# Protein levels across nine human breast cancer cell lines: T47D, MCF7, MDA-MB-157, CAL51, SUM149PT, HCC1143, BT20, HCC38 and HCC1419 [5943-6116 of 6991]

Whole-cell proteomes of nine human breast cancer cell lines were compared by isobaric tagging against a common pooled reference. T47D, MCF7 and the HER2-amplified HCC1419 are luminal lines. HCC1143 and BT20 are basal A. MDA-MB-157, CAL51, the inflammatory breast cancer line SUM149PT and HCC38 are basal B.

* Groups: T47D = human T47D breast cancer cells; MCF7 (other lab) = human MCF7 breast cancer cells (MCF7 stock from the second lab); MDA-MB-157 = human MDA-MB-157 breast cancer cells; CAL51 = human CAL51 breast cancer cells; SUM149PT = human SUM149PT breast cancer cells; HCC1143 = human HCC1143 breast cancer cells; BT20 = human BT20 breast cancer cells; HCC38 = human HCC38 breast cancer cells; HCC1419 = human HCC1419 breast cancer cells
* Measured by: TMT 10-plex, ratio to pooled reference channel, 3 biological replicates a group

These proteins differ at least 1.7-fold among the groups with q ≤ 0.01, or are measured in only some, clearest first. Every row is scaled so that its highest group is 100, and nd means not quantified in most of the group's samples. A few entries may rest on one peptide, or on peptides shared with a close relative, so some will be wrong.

Gene name,Accession,Protein name,T47D,MCF7 (other lab),MDA-MB-157,CAL51,SUM149PT,HCC1143,BT20,HCC38,HCC1419
CREBZF,Q9NS37,CREB/ATF bZIP transcription factor,51,80,47,42,100,42,44,33,43
BICDL1,Q6ZP65,BICD family-like cargo adapter 1,75,97,40,49,68,100,98,65,82
BIRC5,O15392,Baculoviral IAP repeat-containing protein 5,61,61,75,92,100,79,73,78,53
GEMIN8,Q9NWZ8,Gem-associated protein 8,100,89,66,100,77,67,69,53,79
SERINC3,Q13530,Serine incorporator 3,77,72,88,52,100,95,91,97,90
TMC7,Q7Z402,Transmembrane channel-like protein 7,62,59,63,60,54,83,44,60,100
TMEM115,Q12893,Transmembrane protein 115,66,63,68,78,70,60,62,52,100
MEF2A,Q02078,Myocyte-specific enhancer factor 2A,41,70,39,100,66,86,47,59,44
RERG,Q96A58,Ras-related and estrogen-regulated growth inhibitor,63,100,31,28,21,31,35,24,60
STK32C,Q86UX6,Serine/threonine-protein kinase 32C,40,73,71,67,76,76,62,100,50
ANKRD16,Q6P6B7,Ankyrin repeat domain-containing protein 16,93,67,100,56,65,62,59,62,59
BRME1,Q0VDD7,Break repair meiotic recombinase recruitment factor 1,43,39,65,34,77,100,66,54,37
GINS4,Q9BRT9,DNA replication complex GINS protein SLD5,67,72,61,85,100,81,70,90,51
ZC3H15,Q8WU90,Zinc finger CCCH domain-containing protein 15,58,68,72,74,82,97,100,75,63
SCO1,O75880,"Protein SCO1 homolog, mitochondrial",100,77,69,72,79,71,77,53,87
SLBP,Q14493,Histone RNA hairpin-binding protein,67,65,57,98,100,78,92,73,67
SIKE1,Q9BRV8,Suppressor of IKBKE 1,61,99,55,74,66,71,100,95,89
CRACD,Q6ZU35,Capping protein-inhibiting regulator of actin dynamics,53,94,76,54,59,100,49,42,79
C15orf39,Q6ZRI6,Uncharacterized protein C15orf39,51,61,61,54,100,73,100,62,57
SCLY,Q96I15,Selenocysteine lyase,52,68,93,99,61,75,68,100,60
SNAPIN,O95295,SNARE-associated protein Snapin,100,88,65,85,63,56,62,71,85
CEBPG,P53567,CCAAT/enhancer-binding protein gamma,49,71,100,72,78,82,68,61,62
TMCO4,Q5TGY1,Transmembrane and coiled-coil domain-containing protein 4,100,47,68,42,48,55,82,77,83
MMTAG2,Q9BU76,Multiple myeloma tumor-associated protein 2,84,71,79,67,100,55,61,70,57
IER5L,Q5T953,Immediate early response gene 5-like protein,28,20,22,100,27,55,36,30,19
EXTL3,O43909,Exostosin-like 3,66,50,58,81,93,74,52,74,100
G2E3,Q7L622,G2/M phase-specific E3 ubiquitin-protein ligase,44,63,62,100,88,78,54,76,40
C15orf61,A6NNL5,Uncharacterized protein C15orf61,81,100,61,91,77,65,50,57,66
SDHAF4,Q5VUM1,"Succinate dehydrogenase assembly factor 4, mitochondrial",75,88,100,81,56,73,50,81,78
ITPKB,P27987,Inositol-trisphosphate 3-kinase B,100,60,64,54,54,51,41,52,72
CDT1,Q9H211,DNA replication factor Cdt1,78,100,45,65,74,61,59,73,45
RNF5,Q99942,E3 ubiquitin-protein ligase RNF5,64,75,76,91,100,84,98,72,50
BCLAF3,A2AJT9,BCLAF1 and THRAP3 family member 3,100,81,77,63,81,57,49,62,74
YDJC,A8MPS7,Carbohydrate deacetylase,100,55,48,64,52,79,80,74,83
SATB2,Q9UPW6,DNA-binding protein SATB2,55,76,100,53,96,54,58,43,55
MAP3K4,Q9Y6R4,Mitogen-activated protein kinase kinase kinase 4,72,56,70,90,100,69,71,77,81
DTX3,Q8N9I9,Probable E3 ubiquitin-protein ligase DTX3,65,61,100,51,40,75,47,46,48
FAM83D,Q9H4H8,Protein FAM83D,71,58,64,72,100,78,79,95,69
FKBP8,Q14318,Peptidyl-prolyl cis-trans isomerase FKBP8,56,100,88,67,66,91,78,68,74
SLC38A9,Q8NBW4,Neutral amino acid transporter 9,100,76,88,81,79,66,49,88,80
RELL1,Q8IUW5,RELT-like protein 1,92,67,77,51,66,74,54,70,100
DNAJC14,Q6Y2X3,DnaJ homolog subfamily C member 14,100,72,64,46,51,46,49,43,54
ALG1,Q9BT22,Chitobiosyldiphosphodolichol beta-mannosyltransferase,87,65,100,56,53,53,60,82,72
AGAP3,Q96P47,"Arf-GAP with GTPase, ANK repeat and PH domain-containing protein 3",57,100,87,83,74,72,74,51,58
FLYWCH1,Q4VC44,FLYWCH-type zinc finger-containing protein 1,75,100,89,59,57,53,46,55,97
UBE3D,Q7Z6J8,E3 ubiquitin-protein ligase E3D,63,64,66,100,67,47,44,47,60
FANCE,Q9HB96,Fanconi anemia group E protein,64,98,71,98,100,67,67,53,48
CCNF,P41002,Cyclin-F,93,100,37,73,29,43,45,80,56
FRMD8,Q9BZ67,FERM domain-containing protein 8,100,67,85,67,60,88,70,75,57
SYNGR2,O43760,Synaptogyrin-2,91,61,55,68,52,70,59,61,100
SKI,P12755,Ski oncogene,55,72,66,100,53,70,46,83,92
TMEM123,Q8N131,Porimin,60,39,51,51,57,100,66,49,49
GPAA1,O43292,GPI-anchor transamidase component GPAA1,81,78,73,67,56,70,84,68,100
SEC14L4,Q9UDX3,SEC14-like protein 4,43,44,42,38,90,86,100,96,88
LTBR,P36941,Tumor necrosis factor receptor superfamily member 3,46,87,68,70,100,67,84,83,50
RXRA,ENSG00000269571,"retinoid X receptor, alpha",73,100,58,57,52,59,59,60,88
ATPAF1,Q5TC12,ATP synthase mitochondrial F1 complex assembly factor 1,100,66,78,73,61,60,53,64,54
GLUD2,P49448,"Glutamate dehydrogenase 2, mitochondrial",85,98,35,48,37,45,46,43,100
FBXW8,Q8N3Y1,F-box/WD repeat-containing protein 8,62,69,71,100,54,65,72,57,78
ADCK5,ENSG00000261694,aarF domain containing kinase 5,58,79,45,43,53,95,50,44,100
PHF21A,Q96BD5,PHD finger protein 21A,95,85,100,73,97,64,56,58,66
SELENOH,Q8IZQ5,Selenoprotein H,100,74,76,69,58,65,48,55,43
DNAAF3,Q8N9W5,Dynein axonemal assembly factor 3,47,44,55,36,36,57,45,34,100
PLA2G15,Q8NCC3,Lysosomal phospholipase A and acyltransferase,100,60,57,64,56,42,58,50,68
IQCB1,Q15051,IQ calmodulin-binding motif-containing protein 1,46,53,59,74,70,56,100,72,48
PER2,O15055,Period circadian protein homolog 2,51,63,36,46,32,30,40,45,100
HSD17B7,P56937,3-keto-steroid reductase/17-beta-hydroxysteroid dehydrogenase 7,81,68,54,50,92,100,67,73,79
PRDM1,O75626,PR domain zinc finger protein 1,39,40,42,41,100,53,65,47,48
C11orf57,ENSG00000262506,chromosome 11 open reading frame 57,100,41,64,65,69,65,68,81,52
PRR3,P79522,Proline-rich protein 3,47,64,100,99,45,93,61,77,39
LDLRAP1,Q5SW96,Low density lipoprotein receptor adapter protein 1,57,65,73,60,85,65,87,49,100
RAB11FIP4,Q86YS3,Rab11 family-interacting protein 4,95,95,67,58,58,54,76,62,100
IGFBP4,P22692,Insulin-like growth factor-binding protein 4,100,93,83,43,69,43,42,56,88
CAMKK1,Q8N5S9,Calcium/calmodulin-dependent protein kinase kinase 1,93,62,74,48,100,68,57,63,98
ENC1,O14682,Ectoderm-neural cortex protein 1,43,52,100,68,79,81,90,89,48
CCDC92,Q53HC0,Coiled-coil domain-containing protein 92,64,67,100,84,65,76,49,48,70
ZNF579,Q8NAF0,Zinc finger protein 579,55,88,100,81,64,85,70,75,76
TFAP2A,P05549,Transcription factor AP-2-alpha,85,63,51,89,100,64,99,71,82
HS6ST2,Q96MM7,Heparan-sulfate 6-O-sulfotransferase 2,23,34,30,100,49,69,56,43,51
PIAS3,Q9Y6X2,E3 SUMO-protein ligase PIAS3,91,100,72,54,61,78,52,62,98
CCDC77,Q9BR77,Coiled-coil domain-containing protein 77,53,45,44,54,100,58,48,51,68
LAMTOR2,Q9Y2Q5,Ragulator complex protein LAMTOR2,87,61,71,65,60,52,73,70,100
MPZL3,Q6UWV2,Myelin protein zero-like protein 3,100,100,55,40,63,77,80,59,91
MTIF2,P46199,"Translation initiation factor IF-2, mitochondrial",72,71,100,77,70,75,58,62,76
SNRK,Q9NRH2,SNF-related serine/threonine-protein kinase,60,50,69,100,95,74,87,88,71
STX17,P56962,Syntaxin-17,68,100,62,72,70,47,75,68,67
KRAS,P01116,GTPase KRas,79,63,56,80,100,86,69,72,96
SESN1,Q9Y6P5,Sestrin-1,47,80,81,100,49,74,92,57,94
ACTR1A,P61163,Alpha-centractin,74,65,100,66,74,72,61,60,57
DCP1B,Q8IZD4,mRNA-decapping enzyme 1B,76,93,66,100,55,68,49,93,81
CEP72,Q9P209,Centrosomal protein of 72 kDa,53,59,53,100,43,68,66,69,62
FBXO21,O94952,F-box only protein 21,79,100,59,74,57,61,55,65,61
PEX10,O60683,Peroxisome biogenesis factor 10,100,64,94,81,62,77,52,60,92
FBXO32,Q969P5,F-box only protein 32,56,41,42,47,83,100,69,71,72
LEO1,Q8WVC0,RNA polymerase-associated protein LEO1,89,100,66,84,57,66,72,60,93
MLXIP,Q9HAP2,MLX-interacting protein,48,58,59,73,49,100,52,65,74
ITFG1,Q8TB96,T-cell immunomodulatory protein,56,76,57,71,58,64,84,54,100
LIN54,Q6MZP7,Protein lin-54 homolog,57,63,62,100,61,57,63,62,52
VPS25,Q9BRG1,Vacuolar protein-sorting-associated protein 25,82,85,69,99,69,57,97,85,100
GRB14,Q14449,Growth factor receptor-bound protein 14,41,57,23,90,37,50,27,54,100
ROGDI,Q9GZN7,Protein rogdi homolog,100,95,68,57,60,63,54,70,84
TREX1,Q9NSU2,Three-prime repair exonuclease 1,42,64,62,45,64,63,56,54,100
NDUFA3,ENSG00000272553,"NADH dehydrogenase (ubiquinone) 1 alpha subcomplex, 3, 9kDa",82,90,80,75,80,66,54,56,100
PKMYT1,Q99640,Membrane-associated tyrosine- and threonine-specific cdc2-inhibitory kinase,73,80,76,57,69,60,100,82,64
MLLT10,P55197,Protein AF-10,44,80,63,81,77,75,100,74,54
PRKACG,P22612,cAMP-dependent protein kinase catalytic subunit gamma,48,63,100,38,48,44,43,54,56
TAP2,Q03519,Antigen peptide transporter 2,48,43,100,40,90,39,75,56,39
TBPL1,P62380,TATA box-binding protein-like 1,59,60,51,96,51,100,95,82,52
FLVCR1,Q9Y5Y0,Choline/ethanolamine transporter FLVCR1,100,52,70,61,75,65,72,89,90
IRF2,P14316,Interferon regulatory factor 2,68,65,63,72,100,57,58,70,60
ATXN7,O15265,Ataxin-7,56,100,51,83,76,66,87,57,61
CCNE2,O96020,G1/S-specific cyclin-E2,100,98,51,57,60,51,57,77,72
PRCP,P42785,Lysosomal Pro-X carboxypeptidase,97,57,79,67,60,56,57,100,64
GLRX2,Q9NS18,"Glutaredoxin-2, mitochondrial",79,89,100,51,93,49,56,65,77
PPP1R15B,Q5SWA1,Protein phosphatase 1 regulatory subunit 15B,99,100,68,53,66,56,89,75,88
SURF4,ENSG00000260181,surfeit 4,65,78,83,55,69,58,82,62,100
NDEL1,Q9GZM8,Nuclear distribution protein nudE-like 1,66,53,100,65,81,83,82,67,88
TMEM268,Q5VZI3,Transmembrane protein 268,75,40,38,54,45,56,43,45,100
TESC,Q96BS2,Calcineurin B homologous protein 3,36,100,33,40,41,39,35,38,64
MTBP,Q96DY7,Mdm2-binding protein,52,72,71,90,90,86,69,100,94
ARSL,P51690,Arylsulfatase L,39,43,45,100,46,89,47,49,41
MFSD14B,Q5SR56,Hippocampus abundant transcript-like protein 1,30,51,86,49,67,47,53,100,34
SIL1,Q9H173,Nucleotide exchange factor SIL1,85,100,94,81,78,62,58,94,71
USP6NL,Q92738,USP6 N-terminal-like protein,87,65,66,63,63,100,54,84,81
TSR2,Q969E8,Pre-rRNA-processing protein TSR2 homolog,81,52,75,73,100,49,67,72,62
SOWAHC,Q53LP3,Ankyrin repeat domain-containing protein SOWAHC,56,64,69,65,87,94,97,100,99
ZNF597,Q96LX8,Zinc finger protein 597,52,66,66,51,83,27,100,67,53
EDEM1,Q92611,ER degradation-enhancing alpha-mannosidase-like protein 1,48,66,100,63,87,80,83,91,68
DDX55,Q8NHQ9,ATP-dependent RNA helicase DDX55,92,77,57,100,74,84,59,89,57
KAT8,Q9H7Z6,Histone acetyltransferase KAT8,69,87,58,100,62,68,57,75,78
SDE2,Q6IQ49,Splicing regulator SDE2,56,64,62,68,100,66,74,91,58
RFWD3,Q6PCD5,E3 ubiquitin-protein ligase RFWD3,50,54,55,62,79,70,100,72,53
CST3,P01034,Cystatin-C,65,100,95,73,85,55,57,75,92
MRM2,Q9UI43,"rRNA methyltransferase 2, mitochondrial",100,64,67,78,47,55,52,57,97
PRXL2C,Q7RTV5,Peroxiredoxin-like 2C,50,46,81,64,68,100,75,81,45
DUSP23,Q9BVJ7,Dual specificity protein phosphatase 23,88,82,85,52,76,77,83,100,78
MITD1,Q8WV92,MIT domain-containing protein 1,51,61,69,99,81,71,78,100,49
COX16,Q9P0S2,"Cytochrome c oxidase assembly protein COX16 homolog, mitochondrial",72,100,53,67,64,62,65,59,77
TMEM128,Q5BJH2,Transmembrane protein 128,81,85,64,95,35,73,63,91,100
JAGN1,Q8N5M9,Protein jagunal homolog 1,58,57,79,52,51,100,59,67,79
TMC5,Q6UXY8,Transmembrane channel-like protein 5,46,27,35,36,48,42,61,58,100
CP,P00450,Ceruloplasmin,46,59,57,100,57,78,73,91,65
GOPC,Q9HD26,Golgi-associated PDZ and coiled-coil motif-containing protein,58,74,82,61,99,76,100,71,66
TBL1X,O60907,F-box-like/WD repeat-containing protein TBL1X,63,100,87,70,83,49,37,37,59
SNX33,Q8WV41,Sorting nexin-33,79,66,74,61,100,55,67,54,56
TAF9B,ENSG00000269257,"TAF9B RNA polymerase II, TATA box binding protein (TBP)-associated factor, 31kDa",94,100,92,73,65,83,48,72,64
BNIP3L,O60238,BCL2/adenovirus E1B 19 kDa protein-interacting protein 3-like,61,66,66,49,56,67,54,56,100
PRDX4,Q13162,Peroxiredoxin-4,75,70,100,75,76,65,53,64,62
ANKRD13D,Q6ZTN6,Ankyrin repeat domain-containing protein 13D,77,79,69,51,70,62,67,68,100
ZNF689,Q96CS4,Zinc finger protein 689,50,100,41,87,51,72,51,58,51
IKZF2,Q9UKS7,Zinc finger protein Helios,69,95,50,76,68,85,100,69,86
COX17,Q14061,Cytochrome c oxidase copper chaperone,100,72,72,55,82,67,55,58,58
CTDSP1,Q9GZU7,Carboxy-terminal domain RNA polymerase II polypeptide A small phosphatase 1,64,52,70,75,50,49,62,67,100
RHOC,P08134,Rho-related GTP-binding protein RhoC,67,53,100,31,80,62,76,99,66
PAK6,Q9NQU5,Serine/threonine-protein kinase PAK 6,39,45,46,51,100,80,50,67,44
CSPP1,Q1MSJ5,Centrosome and spindle pole-associated protein 1,71,53,72,89,54,78,62,100,76
HACE1,Q8IYU2,E3 ubiquitin-protein ligase HACE1,55,51,57,74,65,58,100,56,94
PBXIP1,Q96AQ6,Pre-B-cell leukemia transcription factor-interacting protein 1,100,74,67,56,79,87,85,83,91
CCSER2,Q9H7U1,Serine-rich coiled-coil domain-containing protein 2,83,57,79,63,78,100,54,85,76
ZC3H12A,Q5D1E8,Endoribonuclease ZC3H12A,60,73,56,48,100,79,49,66,67
QTRT2,Q9H974,Queuine tRNA-ribosyltransferase accessory subunit 2,71,81,55,80,60,73,100,68,78
ARSD,P51689,Arylsulfatase D,66,100,82,70,50,47,59,57,73
SIPA1,Q96FS4,Signal-induced proliferation-associated protein 1,76,51,87,100,67,75,84,56,57
E2F7,Q96AV8,Transcription factor E2F7,75,80,84,100,90,86,63,66,44
STN1,Q9H668,CST complex subunit STN1,77,80,67,60,55,76,51,61,100
MBIP,Q9NS73,MAP3K12-binding inhibitory protein 1,59,58,66,100,62,69,77,69,57
TXNL4A,P83876,Thioredoxin-like protein 4A,64,72,65,100,52,69,51,82,54
TECPR1,Q7Z6L1,Tectonin beta-propeller repeat-containing protein 1,66,65,73,52,41,49,52,61,100
ZNF444,Q8N0Y2,Zinc finger protein 444,57,79,100,76,55,83,45,52,70
CDK19,Q9BWU1,Cyclin-dependent kinase 19,54,94,92,92,84,80,93,57,100
ODC1,P11926,Ornithine decarboxylase,63,58,100,61,67,54,41,63,34
FBXO11,Q86XK2,F-box only protein 11,56,79,79,99,99,86,79,100,74
GNG7,O60262,Guanine nucleotide-binding protein G(I)/G(S)/G(O) subunit gamma-7,42,43,64,47,33,64,38,32,100
DESI1,Q6ICB0,Desumoylating isopeptidase 1,58,39,51,46,52,44,46,100,59